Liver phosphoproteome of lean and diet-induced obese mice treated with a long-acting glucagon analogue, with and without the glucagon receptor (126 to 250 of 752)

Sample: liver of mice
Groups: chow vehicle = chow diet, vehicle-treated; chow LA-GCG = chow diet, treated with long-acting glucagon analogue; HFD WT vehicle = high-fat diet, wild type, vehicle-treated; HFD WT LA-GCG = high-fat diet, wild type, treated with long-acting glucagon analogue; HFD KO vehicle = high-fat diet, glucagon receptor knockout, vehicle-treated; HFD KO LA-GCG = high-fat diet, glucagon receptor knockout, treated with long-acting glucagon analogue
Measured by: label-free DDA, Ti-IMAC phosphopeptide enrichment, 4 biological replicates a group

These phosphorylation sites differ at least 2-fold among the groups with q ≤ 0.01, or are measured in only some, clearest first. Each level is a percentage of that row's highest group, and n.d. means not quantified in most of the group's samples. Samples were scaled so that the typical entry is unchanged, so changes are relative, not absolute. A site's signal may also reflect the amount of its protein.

symbol	site	protein_id	chow vehicle	chow LA-GCG	HFD WT vehicle	HFD WT LA-GCG	HFD KO vehicle	HFD KO LA-GCG
Ssr3	S105	Q9DCF9	n.d.	100	30	44	5	5
Sec14l2	T401	Q99J08	90	27	91	41	91	100
Bag3	S117	Q9JLV1	18	14	58	11	79	100
Epb41	S668	P48193	29	100	32	75	31	22
Eif4b	T420	Q8BGD9	22	93	26	100	33	29
Dapk2	S349	Q8VDF3	56	20	65	27	95	100
Gcdh	S200	Q60759	13	100	17	13	27	23
Dync1h1	S4366	Q9JHU4	21	100	27	97	28	30
Pnpla7	S379	A2AJ88	59	26	98	38	100	89
Snx1	S188	Q9WV80	26	100	19	72	18	n.d.
Slc20a2	S256	Q80UP8	45	100	45	95	33	23
Ppp1r7	S45	Q3UM45	32	19	49	20	100	87
Trappc1	S132	Q5NCF2	n.d.	100	30	77	20	22
Cps1	S1485	Q8C196	71	100	39	61	16	21
Hps5	S563	P59438	60	28	61	36	100	96
Rps6kb2	S423	Q9Z1M4	49	24	74	18	93	100
Ranbp1	S14	P34022	28	100	23	68	23	17
Eps8l2	S242	Q99K30	26	100	41	72	17	20
Txlng	S79	Q8BHN1	25	85	25	100	16	16
Osbpl1a	S536	Q91XL9	17	100	15	51	12	13
Flnb	S2098	Q80X90	18	100	22	65	21	24
Uox	S168	P25688	28	75	23	100	16	23
Slco2b1	S21	Q8BXB6	45	100	43	89	16	21
Rbm7	S136	Q9CQT2	21	18	100	17	98	73
Prep	S667	Q9QUR6	21	100	17	86	12	14
Cps1	S408	Q8C196	27	100	n.d.	33	15	n.d.
Sqstm1	S334	Q64337	7	31	17	100	12	15
Ppfibp1	S403	Q8C8U0	13	100	25	72	34	19
Rgn	S3	Q64374	100	22	80	40	77	90
Ahsg	S309	P29699	57	94	45	100	21	14
Ptdss1	S11	Q99LH2	n.d.	100	23	95	n.d.	15
Sec22b	S137	O08547	26	100	23	51	16	20
Sord	S169	Q64442	44	100	35	94	20	21
Cgnl1	S252	Q6AW69	77	30	87	43	94	100
Atg4b	S34	Q8BGE6	23	100	18	55	17	14
Nelfe	S51	P19426	38	26	92	16	100	98
Dgat1	S67	Q9Z2A7	12	100	12	40	n.d.	n.d.
Ndufs8	S108	Q8K3J1	39	100	25	60	32	23
Pgrmc1	T74	O55022	46	20	78	30	98	100
Vapa	S214	Q9WV55	25	100	29	54	24	26
Paqr9	S33	Q6TCG2	51	20	87	37	84	100
Ndrg2	T348	Q9QYG0	34	100	25	44	9	n.d.
Pde3b	S258	Q61409	31	100	38	77	25	30
Cps1	S148	Q8C196	42	100	33	52	15	19
Ablim3	S502	Q69ZX8	97	100	85	87	73	13
Tst	S143	P52196	42	100	24	37	28	31
Snx2	S185	Q9CWK8	38	100	31	95	26	33
Acaca	S29	Q5SWU9	77	26	32	21	58	100
Acadm	T351	P45952	15	72	26	100	15	n.d.
Sorbs3	S389	Q9R1Z8	53	100	47	100	31	25
Man1a1	S33	P45700	14	100	n.d.	37	n.d.	n.d.
Ivns1abp	S338	Q920Q8	55	27	57	33	71	100
Osbpl3	S405	Q9DBS9	n.d.	13	84	49	78	100
Fabp1	S100	P12710	31	12	52	18	71	100
Ca3	S85	P16015	19	n.d.	44	n.d.	88	100
Lmna	S407	P48678	34	81	32	100	22	25
Nsfl1c	S74	Q9CZ44	45	28	49	15	100	60
Svil	S220	Q8K4L3	39	27	72	19	76	100
Abcb11	S688	Q9QY30	50	100	33	62	24	25
Dennd5b	S178	A2RSQ0	32	35	71	20	100	98
Ablim1	S671	Q8K4G5	32	100	27	87	19	19
Dmgdh	S639	Q9DBT9	37	100	27	43	22	21
Zc3h13	S207	E9Q784	75	37	100	14	90	93
Cps1	S1369	Q8C196	42	100	17	24	n.d.	n.d.
Lrba	S979	Q9ESE1	82	28	90	42	94	100
Cps1	S794	Q8C196	23	100	19	34	n.d.	n.d.
Etv6	T31	P97360	60	100	50	82	37	25
Zdhhc5	S398	Q8VDZ4	51	30	62	20	100	93
Slc27a5	S510	Q4LDG0	28	100	24	32	23	28
Slco1b2	T662	Q9JJL3	35	100	19	71	17	17
Ca3	S9	P16015	60	19	75	36	94	100
Fbl	S130	P35550	21	100	26	79	20	20
Tnks1bp1	S1375	P58871	44	27	68	24	75	100
Slco2b1	S27	Q8BXB6	53	100	28	60	12	15
Faf2	T244	Q3TDN2	12	100	n.d.	51	n.d.	n.d.
Bhmt	T45	O35490	100	29	72	16	68	94
Ppfibp1	S753	Q8C8U0	22	100	25	83	22	30
Etnk2	S189	A7MCT6	25	100	17	81	22	21
Sqstm1	S368	Q64337	15	27	18	100	17	15
Pnkp	S143	Q9JLV6	22	100	26	89	19	26
Fermt2	S666	Q8CIB5	26	100	20	47	15	17
Steap3	S2	Q8CI59	34	100	21	66	n.d.	21
Frs2	S365	Q8C180	31	100	25	72	40	30
H1-4	S36	P43274	33	100	31	43	22	20
Erbb3	S684	Q61526	87	30	79	23	84	100
Acot1/Acot3/Acot6/…	S56	O55137	24	37	27	100	19	20
Sorbs3	S402	Q9R1Z8	55	97	48	100	33	27
Tut7	S1258	Q5BLK4	23	93	16	100	22	n.d.
Crtc3	S62	Q91X84	36	20	72	25	98	100
Chdh	S492	Q8BJ64	24	100	18	30	25	25
Eif4g1	T214	Q6NZJ6	100	24	59	32	92	77
Atp11c	S1113	Q9QZW0	43	10	49	17	100	59
Eif3a	T982	P23116	29	100	n.d.	52	19	20
Eif4b	S422	Q8BGD9	26	93	33	100	34	36
Pgrmc2	S98	Q80UU9	44	19	69	49	69	100
Ibtk	S1046	Q6ZPR6	60	34	76	50	92	100
Ass1	S219	P16460	41	100	31	61	13	19
Mov10	S266	P23249	14	100	n.d.	43	n.d.	n.d.
Eppk1	S1537	Q8R0W0	91	47	85	22	100	81
Gsta1/Gsta2/Gsta3	S142	P13745	100	29	53	25	55	66
Cldn1	S206	O88551	41	100	29	57	23	18
Aldh1a7/Aldh1a1	Y484	O35945	78	19	69	31	94	100
Cobll1	S300	Q3UMF0	56	14	59	46	77	100
Pnpla8	S240	Q8K1N1	21	100	31	99	38	31
Dmxl2	S481	Q8BPN8	15	100	12	38	n.d.	14
Ccdc6	S316	D3YZP9	75	33	93	23	88	100
Dbi	S2	P31786	72	25	50	40	100	84
Chchd2	S45	Q9D1L0	82	25	72	28	90	100
Lmna	S404	P48678	28	77	32	100	17	16
Sorbs3	S412	Q9R1Z8	57	95	53	100	30	21
Crem	S284	P27699	32	100	30	85	25	24
Snx13	S603	Q6PHS6	35	100	31	98	27	27
Huwe1	S649	Q7TMY8	22	93	29	100	19	n.d.
Abcb11	S706	Q9QY30	n.d.	100	17	32	12	13
Slc16a7	S214	O70451	53	12	89	24	65	100
Lyst	S2614	P97412	36	100	36	68	31	24
Bad	S136	Q61337	39	100	39	77	26	34
Myo9b	T1317	Q9QY06	26	46	84	42	93	100
Reps1	S555	O54916	44	69	37	100	24	25
Scamp3	S78	O35609	50	100	42	89	37	42
Clip1/Clip2	S347	Q922J3	27	100	45	77	28	39
Abcb11	S721	Q9QY30	28	100	23	66	16	20
Shb	S304	Q6PD21	34	100	42	75	37	28
C2cd2l	T422	Q80X80	19	100	21	92	n.d.	n.d.
Eef1g	T46	Q9D8N0	79	23	100	31	86	84